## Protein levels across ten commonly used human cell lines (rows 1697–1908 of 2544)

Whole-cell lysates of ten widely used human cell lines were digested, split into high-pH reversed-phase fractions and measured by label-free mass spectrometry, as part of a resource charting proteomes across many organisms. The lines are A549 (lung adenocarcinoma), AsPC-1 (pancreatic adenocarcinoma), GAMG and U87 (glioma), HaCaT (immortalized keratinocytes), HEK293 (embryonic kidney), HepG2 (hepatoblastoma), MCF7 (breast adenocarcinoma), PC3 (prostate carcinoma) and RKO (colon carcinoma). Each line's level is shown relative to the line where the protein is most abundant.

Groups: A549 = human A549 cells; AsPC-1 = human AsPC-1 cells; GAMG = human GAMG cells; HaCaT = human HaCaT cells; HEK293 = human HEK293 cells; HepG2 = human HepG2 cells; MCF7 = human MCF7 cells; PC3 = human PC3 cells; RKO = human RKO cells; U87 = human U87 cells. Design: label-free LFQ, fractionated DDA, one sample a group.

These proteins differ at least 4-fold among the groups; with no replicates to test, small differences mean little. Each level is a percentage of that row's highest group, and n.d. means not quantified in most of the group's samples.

| gene name | protein name | A549 | AsPC-1 | GAMG | HaCaT | HEK293 | HepG2 | MCF7 | PC3 | RKO | U87 |
| --- | --- | --- | --- | --- | --- | --- | --- | --- | --- | --- | --- |
| LMAN2L | VIP36-like protein | 65 | 26 | 41 | 32 | 55 | 100 | 33 | 68 | 20 | 36 |
| DPP7 | Dipeptidyl peptidase 2 | 61 | 27 | n.d. | 30 | n.d. | n.d. | 100 | 43 | 17 | 75 |
| KIF22 | Kinesin-like protein KIF22 | 50 | 100 | 45 | 77 | 93 | 4 | 78 | 39 | 96 | 41 |
| GSTM2 | Glutathione S-transferase Mu 2 | 9 | <1 | 98 | n.d. | 68 | 47 | n.d. | 100 | 50 | 55 |
| OSBPL3 | Oxysterol-binding protein-related protein 3 | 31 | 59 | 48 | 100 | 46 | 27 | n.d. | 47 | 14 | 68 |
| ACAD11 | Acyl-CoA dehydrogenase family member 11 | 7 | 2 | 12 | 4 | 100 | 23 | 11 | 6 | 9 | 18 |
| CIZ1 | Cip1-interacting zinc finger protein | 17 | 30 | 30 | 61 | 78 | 13 | 29 | 16 | 100 | 15 |
| IL6ST | Interleukin-6 receptor subunit beta | 32 | 15 | 100 | 9 | 7 | 31 | 11 | 7 | 6 | 9 |
| EIF2D | Eukaryotic translation initiation factor 2D | 74 | 58 | 6 | 62 | 68 | 54 | 61 | 100 | 47 | 50 |
| NECTIN2 | Nectin-2 | 92 | 72 | 36 | 35 | 36 | 100 | 75 | 29 | 22 | 40 |
| MYADM | Myeloid-associated differentiation marker | 100 | 70 | 44 | 43 | 11 | 27 | 32 | 71 | 29 | 34 |
| TANC1 | Protein TANC1 | 24 | 100 | 4 | 72 | 27 | 3 | 18 | 21 | 20 | 10 |
| HDAC7 | Histone deacetylase 7 | 53 | 100 | 30 | 61 | 7 | n.d. | 39 | 46 | 42 | 4 |
| VANGL1 | Vang-like protein 1 | 22 | 27 | 27 | 31 | 18 | 4 | 100 | 10 | n.d. | 12 |
| SPRR1B | Cornifin-B | n.d. | 3 | n.d. | 100 | n.d. | n.d. | n.d. | n.d. | n.d. | n.d. |
| SEPTIN6 | Septin-6 | 32 | 33 | 81 | 10 | 28 | 39 | 26 | 100 | 43 | n.d. |
| SLC38A1 | Sodium-coupled neutral amino acid symporter 1 | n.d. | 65 | 23 | 34 | 31 | 52 | 37 | 66 | 100 | 36 |
| FOXRED1 | FAD-dependent oxidoreductase domain-containing protein 1 | 39 | 23 | 35 | 56 | 25 | 100 | 27 | 45 | 42 | 37 |
| PI4KA | Phosphatidylinositol 4-kinase alpha | 80 | 77 | 82 | 80 | 100 | 74 | 94 | 70 | 20 | 44 |
| HSPG2 | Basement membrane-specific heparan sulfate proteoglycan core protein | 42 | 19 | n.d. | 4 | 2 | 14 | 7 | 100 | n.d. | n.d. |
| GALNT6 | Polypeptide N-acetylgalactosaminyltransferase 6 | <1 | 15 | n.d. | 18 | <1 | n.d. | 100 | 34 | 38 | <1 |
| NCAPD3 | Condensin-2 complex subunit D3 | 30 | 100 | 79 | 80 | 79 | 9 | 56 | 36 | 87 | 26 |
| EPB41L5 | Band 4.1-like protein 5 | 24 | 38 | 13 | 16 | 26 | 73 | 100 | 7 | 12 | n.d. |
| TAP2 | Antigen peptide transporter 2 | 31 | 100 | 80 | 59 | 21 | 45 | 22 | 37 | 38 | 23 |
| ARSL | Arylsulfatase L | 100 | n.d. | 17 | n.d. | n.d. | 81 | n.d. | n.d. | n.d. | 3 |
| RBBP9 | Serine hydrolase RBBP9 | 52 | 25 | 26 | 30 | 17 | 100 | 21 | 53 | 23 | 20 |
| TRAFD1 | TRAF-type zinc finger domain-containing protein 1 | 27 | 59 | 58 | 100 | 37 | 2 | 59 | 90 | 47 | 18 |
| FNTA | Protein farnesyltransferase/geranylgeranyltransferase type-1 subunit alpha | 100 | 53 | 60 | 63 | 85 | 84 | 22 | 74 | 45 | 72 |
| DERA | Deoxyribose-phosphate aldolase | 81 | 55 | 40 | 96 | 45 | 100 | 54 | n.d. | 51 | 19 |
| NFAT5 | Nuclear factor of activated T-cells 5 | 32 | 10 | 12 | 22 | 5 | 100 | 13 | 18 | 6 | 10 |
| EML1 | Echinoderm microtubule-associated protein-like 1 | 100 | 26 | 95 | 8 | 26 | 12 | 39 | 35 | n.d. | 55 |
| ENTPD5 | Nucleoside diphosphate phosphatase ENTPD5 | 1 | 7 | n.d. | 10 | 4 | 100 | 9 | 7 | n.d. | 12 |
| CEP43 | Centrosomal protein 43 | 24 | 29 | 100 | 42 | 92 | 55 | 35 | 18 | 38 | 61 |
| CAMSAP2 | Calmodulin-regulated spectrin-associated protein 2 | 51 | 46 | 41 | 63 | 36 | 5 | 31 | 100 | 27 | 40 |
| BOLA1 | BolA-like protein 1 | 49 | 22 | 11 | 26 | 32 | 8 | 100 | 16 | n.d. | 32 |
| CHD8 | Chromodomain-helicase-DNA-binding protein 8 | 70 | 98 | 33 | 100 | 98 | 84 | 85 | 61 | 51 | 20 |
| CYP20A1 | Cytochrome P450 20A1 | 31 | 8 | 30 | 16 | 6 | 100 | 33 | 27 | 21 | 66 |
| DENND4C | DENN domain-containing protein 4C | 100 | 73 | 52 | 25 | 27 | 32 | 34 | 53 | 49 | 10 |
| UGT2A3 | UDP-glucuronosyltransferase 2A3 | n.d. | 2 | n.d. | n.d. | n.d. | 100 | 2 | n.d. | n.d. | n.d. |
| PPP2R1B | Serine/threonine-protein phosphatase 2A 65 kDa regulatory subunit A beta isoform | 25 | 31 | 65 | 100 | 54 | 49 | 26 | 31 | 83 | 7 |
| PKP4 | Plakophilin-4 | 48 | 16 | 2 | 55 | 35 | 100 | 48 | 2 | <1 | 4 |
| CCN2 | CCN family member 2 | 1 | <1 | n.d. | n.d. | n.d. | 100 | n.d. | n.d. | n.d. | n.d. |
| RUNX1 | Runt-related transcription factor 1 | n.d. | 19 | 7 | 100 | <1 | 14 | 4 | 22 | 7 | 9 |
| VPS35L | VPS35 endosomal protein-sorting factor-like | 80 | 56 | n.d. | 31 | 49 | n.d. | 36 | 8 | n.d. | 100 |
| LOXL2 | Lysyl oxidase homolog 2 | 16 | n.d. | 100 | n.d. | n.d. | n.d. | 11 | 23 | n.d. | 62 |
| NOL8 | Nucleolar protein 8 | 50 | 39 | 47 | 88 | 78 | 61 | 61 | 17 | 100 | 62 |
| CKAP2 | Cytoskeleton-associated protein 2 | 14 | 70 | 22 | 60 | 100 | 3 | 13 | 26 | 59 | 14 |
| MAP3K20 | Mitogen-activated protein kinase kinase kinase 20 | 69 | 50 | 36 | 27 | 25 | <1 | 20 | 8 | 19 | 100 |
| NEDD4 |  | 79 | 93 | 100 | 85 | 23 | 21 | 51 | 3 | 66 | 84 |
| DHPS | Deoxyhypusine synthase | 25 | 62 | 64 | 37 | 55 | 20 | 100 | 79 | 35 | 55 |
| GEMIN2 | Gem-associated protein 2 | 43 | 38 | 9 | 28 | 62 | 100 | 67 | 41 | 26 | 19 |
| RB1 | Retinoblastoma-associated protein | 51 | 13 | 62 | 100 | 24 | 41 | 41 | 50 | 82 | 37 |
| RPRD1A | Regulation of nuclear pre-mRNA domain-containing protein 1A | 36 | 33 | 17 | 39 | 96 | 85 | 77 | 42 | 100 | 15 |
| ADA | Adenosine deaminase | 97 | 41 | 25 | 3 | 37 | 8 | 100 | 19 | 20 | 33 |
| NSUN4 | 5-cytosine rRNA methyltransferase NSUN4 | 20 | 19 | 5 | 34 | 40 | 100 | 40 | 20 | 42 | 29 |
| UGT8 | 2-hydroxyacylsphingosine 1-beta-galactosyltransferase | n.d. | 100 | n.d. | 30 | 20 | 16 | n.d. | 8 | 84 | 96 |
| HMMR | Hyaluronan mediated motility receptor | 33 | 51 | 100 | 67 | 57 | 11 | 21 | 58 | n.d. | 40 |
| BNIP1 | Vesicle transport protein SEC20 | 38 | 25 | 30 | 20 | 30 | 45 | 100 | 14 | 43 | 28 |
| BPGM | Bisphosphoglycerate mutase | 15 | 18 | 26 | 13 | 14 | 7 | 4 | 18 | 10 | 100 |
| FAT2 | Protocadherin Fat 2 | n.d. | n.d. | n.d. | 100 | n.d. | 2 | n.d. | n.d. | n.d. | n.d. |
| EPHB2 | Ephrin type-B receptor 2 | 51 | 34 | 100 | 15 | n.d. | n.d. | 1 | n.d. | 2 | 27 |
| RXRA | Retinoic acid receptor RXR-alpha | 15 | 33 | 10 | 100 | 8 | 5 | 34 | 3 | 10 | 4 |
| NUDT15 | Nucleotide triphosphate diphosphatase NUDT15 | 28 | 100 | 38 | 43 | 28 | 38 | 25 | 18 | 29 | 17 |
| DR1 | Protein Dr1 | 24 | 71 | 72 | 46 | 100 | 44 | 38 | 71 | 91 | 36 |
| XPNPEP3 | Xaa-Pro aminopeptidase 3 | 70 | 25 | 11 | 48 | 44 | 74 | 100 | 46 | 59 | 82 |
| CAMSAP1 | Calmodulin-regulated spectrin-associated protein 1 | 46 | 14 | 36 | 68 | 42 | 13 | 100 | 16 | 28 | 40 |
| HDHD3 | Haloacid dehalogenase-like hydrolase domain-containing protein 3 | 52 | 84 | 36 | 94 | 55 | 100 | 95 | 46 | 57 | 7 |
| SLC6A14 | Sodium- and chloride-dependent neutral and basic amino acid transporter B(0+) | n.d. | 21 | n.d. | n.d. | n.d. | 100 | n.d. | n.d. | n.d. | n.d. |
| DDX60 | Probable ATP-dependent RNA helicase DDX60 | 4 | 100 | 9 | 22 | <1 | n.d. | n.d. | 3 | n.d. | n.d. |
| REXO4 | RNA exonuclease 4 | 45 | 52 | 48 | 100 | 84 | 67 | 51 | 37 | 84 | 22 |
| TRIOBP | TRIO and F-actin-binding protein | 81 | 42 | 97 | 80 | 23 | 25 | 34 | 40 | 1 | 100 |
| ANK3 | Ankyrin-3 | 16 | 14 | 35 | 85 | 94 | 15 | 57 | 100 | 17 | 35 |
| KIF20B | Kinesin-like protein KIF20B | 7 | <1 | 16 | 100 | 38 | 5 | 15 | 2 | 25 | 6 |
| KDELR1 | ER lumen protein-retaining receptor 1 | 28 | 30 | 42 | 23 | 28 | 100 | 35 | 29 | 26 | 29 |
| ENG | Endoglin | n.d. | 8 | 100 | n.d. | n.d. | n.d. | n.d. | n.d. | n.d. | 9 |
| C11orf54 | Ester hydrolase C11orf54 | 32 | 37 | 42 | 30 | 21 | 84 | 14 | 100 | 30 | 11 |
| C11orf98 | Uncharacterized protein C11orf98 | 51 | 31 | 26 | 30 | 35 | 75 | 100 | 43 | 83 | 18 |
| AP1S1 | AP-1 complex subunit sigma-1A | 38 | 64 | 30 | 27 | 16 | 53 | 100 | 30 | 31 | 49 |
| IL17RA | Interleukin-17 receptor A | 51 | 52 | 46 | 100 | 71 | 49 | 6 | 23 | 41 | 41 |
| SPAG5 | Sperm-associated antigen 5 | 55 | 59 | 90 | 100 | 60 | 1 | 17 | 59 | 100 | 75 |
| PGM2L1 | Glucose 1,6-bisphosphate synthase | 100 | 6 | 27 | 9 | 25 | 3 | 12 | 55 | 12 | 13 |
| FOXA1 | Hepatocyte nuclear factor 3-alpha | 2 | n.d. | n.d. | 1 | n.d. | 20 | 100 | 40 | n.d. | n.d. |
| SPATA20 | Spermatogenesis-associated protein 20 | 30 | 1 | 3 | 17 | n.d. | 100 | 40 | 37 | n.d. | 8 |
| AIDA | Axin interactor, dorsalization-associated protein | 53 | 22 | 47 | 34 | 28 | 25 | 19 | 100 | 24 | 61 |
| TRIM27 | Zinc finger protein RFP | 18 | 33 | 7 | 33 | 30 | 100 | 34 | 22 | 35 | 32 |
| KYAT3 | Kynurenine--oxoglutarate transaminase 3 | 48 | 29 | 83 | 72 | 91 | 100 | 57 | 52 | 92 | 8 |
| GJA1 | Gap junction alpha-1 protein | 17 | n.d. | 75 | 3 | 18 | 5 | 1 | n.d. | n.d. | 100 |
| BAG1 | BAG family molecular chaperone regulator 1 | 28 | 100 | 10 | 19 | 14 | 16 | 44 | 16 | 26 | 7 |
| RNF2 | E3 ubiquitin-protein ligase RING2 | 43 | 28 | 39 | 24 | 100 | 57 | 37 | 12 | 75 | 16 |
| TMED1 | Transmembrane emp24 domain-containing protein 1 | 20 | 60 | 26 | 31 | 19 | 100 | 74 | 73 | 28 | 81 |
| RLIG1 | RNA ligase 1 | 49 | 50 | 100 | 82 | 92 | 4 | 30 | 75 | 74 | 60 |
| PPM1H | Protein phosphatase 1H | 20 | 5 | <1 | n.d. | 2 | 100 | 29 | 29 | n.d. | n.d. |
| NGEF | Ephexin-1 | 9 | n.d. | n.d. | 2 | 1 | 24 | n.d. | 100 | 9 | n.d. |
| NCOR1 | Nuclear receptor corepressor 1 | 84 | 27 | 25 | 78 | 100 | 45 | 65 | 60 | 4 | 45 |
| SHCBP1 | SHC SH2 domain-binding protein 1 | 47 | 96 | 63 | 96 | 20 | <1 | 42 | 26 | 79 | 100 |
| SGPP1 | Sphingosine-1-phosphate phosphatase 1 | 11 | 100 | 28 | 20 | 12 | 17 | 23 | 44 | 8 | 35 |
| LIN28B | Protein lin-28 homolog B | <1 | n.d. | n.d. | n.d. | 62 | 100 | n.d. | n.d. | n.d. | n.d. |
| GBA2 | Non-lysosomal glucosylceramidase | 2 | <1 | n.d. | <1 | n.d. | 13 | <1 | 100 | <1 | <1 |
| RESDA1 | Cadherin EGF LAG seven-pass G-type receptor 3 | 8 | 27 | 17 | 6 | 9 | 100 | 11 | 25 | 6 | n.d. |
| SEPTIN3 | Neuronal-specific septin-3 | 35 | 36 | 45 | 100 | 50 | 51 | 24 | 65 | 66 | 77 |
| ANKS1A | Ankyrin repeat and SAM domain-containing protein 1A | 17 | 73 | 46 | 58 | 47 | 90 | 55 | 100 | 50 | 16 |
| ANO10 | Anoctamin-10 | 27 | 21 | 35 | 6 | 9 | 34 | 22 | 77 | 11 | 100 |
| RADX | RPA-related protein RADX | n.d. | n.d. | n.d. | 2 | 100 | n.d. | n.d. | n.d. | 5 | n.d. |
| ARGLU1 | Arginine and glutamate-rich protein 1 | 34 | 43 | 32 | 45 | 100 | 78 | 47 | 28 | 67 | 14 |
| PNPLA2 | Patatin-like phospholipase domain-containing protein 2 | 27 | 9 | 34 | 16 | 16 | 100 | 7 | 31 | 12 | 39 |
| SLC39A10 | Zinc transporter ZIP10 | 40 | 100 | 25 | 16 | 31 | 66 | 60 | 38 | 30 | 23 |
| RIN1 | Ras and Rab interactor 1 | 20 | 25 | 68 | 93 | n.d. | n.d. | n.d. | 100 | 66 | 90 |
| NT5DC2 | 5'-nucleotidase domain-containing protein 2 | 31 | 10 | 62 | 19 | 100 | 70 | 50 | 91 | 63 | 99 |
| DHRS1 | Dehydrogenase/reductase SDR family member 1 | 12 | 45 | 3 | 70 | n.d. | 100 | 28 | 25 | n.d. | 4 |
| RRAGC/RRAGD | Ras-related GTP-binding protein C | 21 | 56 | 88 | 33 | 41 | 34 | 17 | 69 | 30 | 100 |
| PLD1 | Phospholipase D1 | 28 | 11 | 20 | 26 | <1 | 100 | 2 | 5 | n.d. | 38 |
| BCAP29 | B-cell receptor-associated protein 29 | 39 | 41 | 100 | 33 | 22 | 14 | 45 | 56 | 47 | 73 |
| BDH1 | D-beta-hydroxybutyrate dehydrogenase, mitochondrial | 2 | 32 | n.d. | 6 | n.d. | 22 | 84 | 3 | 100 | 2 |
| ABCB10 | ATP-binding cassette sub-family B member 10, mitochondrial | 37 | 26 | 20 | 55 | 71 | 100 | 19 | 20 | 51 | 16 |
| DYNLT3 | Dynein light chain Tctex-type 3 | 33 | 30 | 56 | 14 | 14 | 15 | 31 | 95 | 16 | 100 |
| MTARC1 | Mitochondrial amidoxime-reducing component 1 | 9 | 9 | n.d. | n.d. | 18 | 42 | 4 | 100 | 5 | n.d. |
| ACOT11 | Acyl-coenzyme A thioesterase 11 | 6 | 13 | 3 | 100 | n.d. | 3 | 1 | n.d. | n.d. | n.d. |
| SLAIN2 | SLAIN motif-containing protein 2 | 39 | 20 | 100 | 56 | 37 | 32 | 43 | 21 | 45 | 75 |
| FUCA2 | Plasma alpha-L-fucosidase | 21 | 24 | n.d. | n.d. | 10 | 100 | 50 | 18 | 27 | 23 |
| ZBTB21 | Zinc finger and BTB domain-containing protein 21 | 10 | 15 | 24 | 16 | 51 | 2 | 24 | 24 | 100 | 33 |
| DAG1 | Dystroglycan 1 | 21 | 61 | 53 | 24 | 14 | 100 | 29 | 52 | 34 | 17 |
| TEX2 | Testis-expressed protein 2 | 19 | 16 | 29 | 8 | <1 | 20 | 36 | 100 | 8 | n.d. |
| FYCO1 | FYVE and coiled-coil domain-containing protein 1 | 68 | 42 | 92 | 49 | 44 | 20 | 40 | 99 | 50 | 100 |
| NT5C | 5'(3')-deoxyribonucleotidase, cytosolic type | 82 | 15 | 35 | 65 | 94 | 50 | 26 | 58 | 100 | 57 |
| NHSL3 | NHS-like protein 3 | 31 | 100 | 72 | 74 | 5 | 5 | 38 | 26 | 2 | 21 |
| CCP110 | Centriolar coiled-coil protein of 110 kDa | 100 | 61 | 16 | 25 | 48 | n.d. | 34 | n.d. | 85 | 18 |
| SLC7A1 | High affinity cationic amino acid transporter 1 | 33 | 100 | 42 | 88 | 23 | 78 | 65 | 7 | 36 | 47 |
| ADAM9 | Disintegrin and metalloproteinase domain-containing protein 9 | 55 | 35 | 100 | 50 | 15 | 35 | 27 | 36 | 19 | 74 |
| CTTNBP2NL | CTTNBP2 N-terminal-like protein | 44 | 68 | 74 | 57 | 40 | 18 | 40 | 53 | 100 | 55 |
| NAGLU | Alpha-N-acetylglucosaminidase | 27 | 5 | 16 | 15 | 8 | 61 | 100 | n.d. | 1 | 30 |
| KIDINS220 | Kinase D-interacting substrate of 220 kDa | 69 | 100 | 26 | 61 | 24 | 14 | 21 | 19 | 23 | 19 |
| IPMK | Inositol polyphosphate multikinase | 6 | 100 | n.d. | 7 | 8 | n.d. | 6 | n.d. | 20 | 15 |
| PARP14 | Protein mono-ADP-ribosyltransferase PARP14 | 15 | 100 | 49 | 29 | n.d. | 3 | 29 | 43 | 29 | 7 |
| RDH13 | Retinol dehydrogenase 13 | 43 | 100 | 26 | 49 | 30 | 95 | 23 | 76 | 26 | 57 |
| TMEM230 | Transmembrane protein 230 | 27 | 22 | 26 | 22 | 6 | 59 | 14 | 100 | 21 | 11 |
| NBAS | NBAS subunit of NRZ tethering complex | 63 | 48 | 14 | 56 | 27 | 100 | 51 | 96 | 38 | 68 |
| UQCC1 | Ubiquinol-cytochrome c reductase complex assembly factor 1 | 20 | 23 | 39 | 25 | 26 | 100 | 31 | 41 | 30 | 43 |
| ERI3 | ERI1 exoribonuclease 3 | 59 | 35 | 41 | 46 | 100 | 32 | 26 | 51 | 19 | 43 |
| GSTM1 | Glutathione S-transferase Mu 1 | n.d. | 1 | n.d. | n.d. | n.d. | n.d. | n.d. | n.d. | 100 | 19 |
| NF2 | Merlin | 21 | 23 | 100 | 48 | 22 | 9 | 20 | 71 | 11 | n.d. |
| CEP250 | Centrosome-associated protein CEP250 | 24 | 19 | 100 | 33 | 21 | 15 | 16 | 35 | 62 | 63 |
| SERPINB4 | Serpin B4 | n.d. | 100 | n.d. | 9 | n.d. | n.d. | n.d. | n.d. | n.d. | n.d. |
| APOBEC3B | DNA dC->dU-editing enzyme APOBEC-3B | 21 | 34 | 95 | 46 | n.d. | 6 | 4 | 28 | 100 | 21 |
| NEDD4L | E3 ubiquitin-protein ligase NEDD4-like | 75 | 34 | 79 | 99 | 24 | 38 | 33 | 100 | 46 | 55 |
| PLSCR1 | Phospholipid scramblase 1 | 32 | 100 | 15 | 32 | 10 | 38 | 14 | 26 | 5 | 18 |
| CREBBP | CREB-binding protein | 45 | 24 | 30 | 45 | 100 | 39 | 60 | 27 | 15 | 27 |
| ABRACL | Costars family protein ABRACL | n.d. | 34 | 71 | 25 | 5 | n.d. | 35 | 65 | 100 | 50 |
| PACS1 | Phosphofurin acidic cluster sorting protein 1 | 100 | 44 | 78 | 57 | 22 | 21 | 86 | 55 | 47 | 85 |
| SLC7A2 | Cationic amino acid transporter 2 | 1 | 3 | 12 | 15 | 17 | 70 | 100 | n.d. | 8 | 7 |
| MAP4K5 | Mitogen-activated protein kinase kinase kinase kinase 5 | 42 | 6 | 46 | 74 | 82 | 28 | 50 | 100 | 62 | 60 |
| CSRP2 | Cysteine and glycine-rich protein 2 | 51 | 100 | 41 | 74 | 44 | n.d. | 7 | 83 | 25 | 14 |
| EEF2K | Eukaryotic elongation factor 2 kinase | 35 | 41 | 11 | 69 | 58 | 56 | 100 | 19 | 28 | 16 |
| CHD2 | Chromodomain-helicase-DNA-binding protein 2 | 33 | 21 | 14 | 41 | 40 | 100 | 40 | 27 | 9 | 32 |
| PAK1IP1 | p21-activated protein kinase-interacting protein 1 | 24 | 77 | 100 | 43 | 55 | 98 | 45 | 54 | 73 | 55 |
| UBE2E2 | Ubiquitin-conjugating enzyme E2 E2 | 61 | 54 | 45 | 33 | 100 | 13 | 53 | 95 | 49 | 60 |
| NFIX | Nuclear factor 1 X-type | n.d. | 13 | 24 | 9 | 9 | 6 | 1 | 100 | 14 | 4 |
| RIGI | Antiviral innate immune response receptor RIG-I | 14 | 100 | 14 | 16 | n.d. | 14 | 9 | 34 | 6 | 13 |
| DIAPH3 | Protein diaphanous homolog 3 | 19 | 100 | 37 | 98 | 70 | n.d. | 4 | 40 | 13 | 20 |
| CP | Ceruloplasmin | 18 | n.d. | n.d. | n.d. | n.d. | 100 | n.d. | n.d. | n.d. | n.d. |
| COL7A1 | Collagen alpha-1(VII) chain | 100 | 11 | 4 | 70 | n.d. | n.d. | 27 | n.d. | n.d. | n.d. |
| MCEE | Methylmalonyl-CoA epimerase, mitochondrial | 25 | 17 | 7 | 17 | 13 | 100 | 12 | 11 | 4 | 36 |
| NCOA7 |  | 33 | 84 | 100 | 27 | 21 | 24 | 16 | 38 | 8 | 84 |
| COQ8B | Atypical kinase COQ8B, mitochondrial | 100 | 33 | 12 | 3 | 20 | 19 | 19 | 5 | 23 | 39 |
| CALML5 | Calmodulin-like protein 5 | <1 | 9 | n.d. | 2 | <1 | 1 | 100 | 2 | n.d. | 3 |
| DCTD | Deoxycytidylate deaminase | 54 | 60 | 34 | 34 | 41 | 51 | 34 | 15 | 100 | 78 |
| KNL1 | Outer kinetochore KNL1 complex subunit KNL1 | <1 | 60 | 16 | 100 | 22 | 1 | 6 | 5 | 22 | n.d. |
| RIPK2 | Receptor-interacting serine/threonine-protein kinase 2 | 28 | 11 | 3 | 8 | 21 | 7 | 11 | 85 | 100 | 53 |
| SYNC | Syncoilin | 2 | n.d. | 100 | n.d. | n.d. | n.d. | n.d. | n.d. | n.d. | 84 |
| GCFC2 | Intron Large complex component GCFC2 | 19 | 31 | 39 | 9 | 86 | 32 | 11 | 30 | 100 | 3 |
| OXR1 | Oxidation resistance protein 1 | 22 | 34 | 25 | 34 | 38 | 52 | 63 | 100 | 36 | 56 |
| ACSF3 | Malonate--CoA ligase ACSF3, mitochondrial | 49 | 44 | 21 | 59 | 26 | 100 | 62 | 67 | 11 | 83 |
| ANXA13 | Annexin | 100 | n.d. | 8 | 11 | n.d. | n.d. | n.d. | 7 | n.d. | 3 |
| SLC12A4 | Solute carrier family 12 member 4 | 31 | 72 | 58 | 44 | 16 | 60 | <1 | 46 | 30 | 100 |
| PIEZO1 | Piezo-type mechanosensitive ion channel component 1 | 23 | 64 | 36 | 56 | 30 | 21 | 100 | 26 | 14 | 60 |
| UPF3B | Regulator of nonsense transcripts 3B | 27 | 49 | 61 | 39 | 100 | 33 | 55 | 46 | 17 | 25 |
| LSM14B | Protein LSM14 homolog B | 25 | 51 | 99 | 93 | 58 | 46 | 88 | 100 | 76 | 67 |
| DCBLD2 | Discoidin, CUB and LCCL domain-containing protein 2 | 95 | 2 | 61 | 28 | n.d. | 4 | 2 | 47 | n.d. | 100 |
| SBNO1 | Protein strawberry notch homolog 1 | 68 | 72 | 54 | 63 | 71 | 31 | 58 | 54 | 100 | 17 |
| MAPK13 | Mitogen-activated protein kinase 13 | n.d. | 100 | n.d. | 34 | 3 | 23 | 48 | 5 | 47 | n.d. |
| TMTC3 | Protein O-mannosyl-transferase TMTC3 | 98 | 100 | 80 | 90 | 74 | 80 | 66 | 40 | 2 | 21 |
| GPAT3 | Glycerol-3-phosphate acyltransferase 3 | 28 | 12 | 100 | 28 | 13 | 6 | 3 | 29 | 15 | 99 |
| SHROOM3 | Protein Shroom3 | 17 | 100 | n.d. | 30 | 2 | n.d. | 2 | n.d. | 15 | 10 |
| URM1 | Ubiquitin-related modifier 1 | 49 | 28 | 39 | 100 | 32 | 45 | 36 | 24 | 61 | 59 |
| IGF1R | Insulin-like growth factor 1 receptor | 100 | 45 | 8 | 54 | 47 | 84 | 89 | n.d. | n.d. | n.d. |
| NAV3 | Neuron navigator 3 | n.d. | 5 | n.d. | 6 | n.d. | n.d. | 18 | n.d. | 100 | 4 |
| PKD1 | Polycystin-1 | 48 | 41 | n.d. | 35 | 33 | 31 | 23 | 68 | 48 | 100 |
| MTCL2 | Microtubule cross-linking factor 2 | 32 | 32 | 100 | 53 | 40 | 17 | 35 | 87 | n.d. | 62 |
| ASAP1 | Arf-GAP with SH3 domain, ANK repeat and PH domain-containing protein 1 | 44 | 13 | 51 | 23 | 13 | 8 | 17 | 100 | 48 | 54 |
| TTK | Dual specificity protein kinase TTK | 28 | 71 | 79 | 100 | 85 | n.d. | 36 | 41 | 23 | 3 |
| FNDC3A | Fibronectin type-III domain-containing protein 3A | 48 | 67 | 21 | 38 | 77 | 100 | 26 | 20 | 65 | 58 |
| NSD2 | Histone-lysine N-methyltransferase NSD2 | 47 | 30 | 100 | 32 | 66 | 21 | 28 | 28 | 49 | 80 |
| PALMD | Palmdelphin | n.d. | n.d. | 5 | 15 | n.d. | 20 | 3 | 19 | n.d. | 100 |
| CHMP1A | Charged multivesicular body protein 1a | 74 | 45 | 41 | 26 | 30 | 59 | 100 | 15 | 30 | 76 |
| NECTIN1 | Nectin-1 | <1 | 73 | 10 | 100 | n.d. | 3 | 26 | 4 | 12 | n.d. |
| CHMP2A | Charged multivesicular body protein 2a | 100 | 19 | 43 | 20 | 32 | 5 | 30 | 91 | 34 | 40 |
| MAIP1 | m-AAA protease-interacting protein 1, mitochondrial | 49 | 32 | 22 | 28 | 43 | 100 | 42 | 38 | 49 | 38 |
| TACC3 | Transforming acidic coiled-coil-containing protein 3 | 40 | 47 | 100 | 72 | 94 | 4 | 42 | 62 | 86 | 49 |
| PLBD2 | Putative phospholipase B-like 2 | 47 | 12 | 37 | 19 | 28 | 100 | 65 | 63 | 42 | 76 |
| SMAD2 | Mothers against decapentaplegic homolog 2 | 100 | 10 | 36 | 47 | 34 | 30 | 28 | 36 | 36 | 18 |
| RAB38 | Ras-related protein Rab-38 | n.d. | 34 | n.d. | 100 | <1 | n.d. | n.d. | n.d. | 9 | n.d. |
| SLC5A6 | Sodium-dependent multivitamin transporter | 31 | 81 | 13 | 29 | 15 | 100 | 84 | 17 | 53 | 18 |
| TFAP2C | Transcription factor AP-2 gamma | 5 | 33 | 11 | 32 | 2 | n.d. | 100 | 16 | n.d. | n.d. |
| SERPINE2 |  | 56 | n.d. | 14 | <1 | 3 | 25 | n.d. | 54 | n.d. | 100 |
| RBFOX2/RBFOX1 | RNA binding protein fox-1 homolog 2 | 52 | 72 | 100 | 55 | 98 | 52 | 23 | 62 | 91 | 77 |
| ERLIN1 | Erlin-1 | 78 | 65 | 68 | 38 | 42 | 100 | 34 | 9 | 51 | 83 |
| DBR1 | Lariat debranching enzyme | 48 | 86 | 99 | 85 | 85 | 66 | 100 | 22 | 79 | 54 |
| APIP | Methylthioribulose-1-phosphate dehydratase | 34 | 21 | 78 | 67 | 69 | 66 | 55 | 72 | 65 | 100 |
| OTULIN | Ubiquitin thioesterase otulin | 49 | 100 | 60 | 50 | 88 | 52 | 52 | 40 | 63 | 23 |
| ABT1 | Activator of basal transcription 1 | 30 | 61 | 23 | 39 | 68 | 100 | 54 | 11 | 60 | 2 |
| PDXP | Chronophin | 13 | 12 | 28 | 14 | 91 | 100 | 18 | 53 | 41 | 17 |
| TCAF2 | TRPM8 channel-associated factor 2 | n.d. | 2 | n.d. | n.d. | n.d. | n.d. | 3 | 100 | n.d. | 11 |
| C5orf22 | UPF0489 protein C5orf22 | 21 | 100 | 43 | 28 | 31 | 46 | 36 | 40 | 46 | 10 |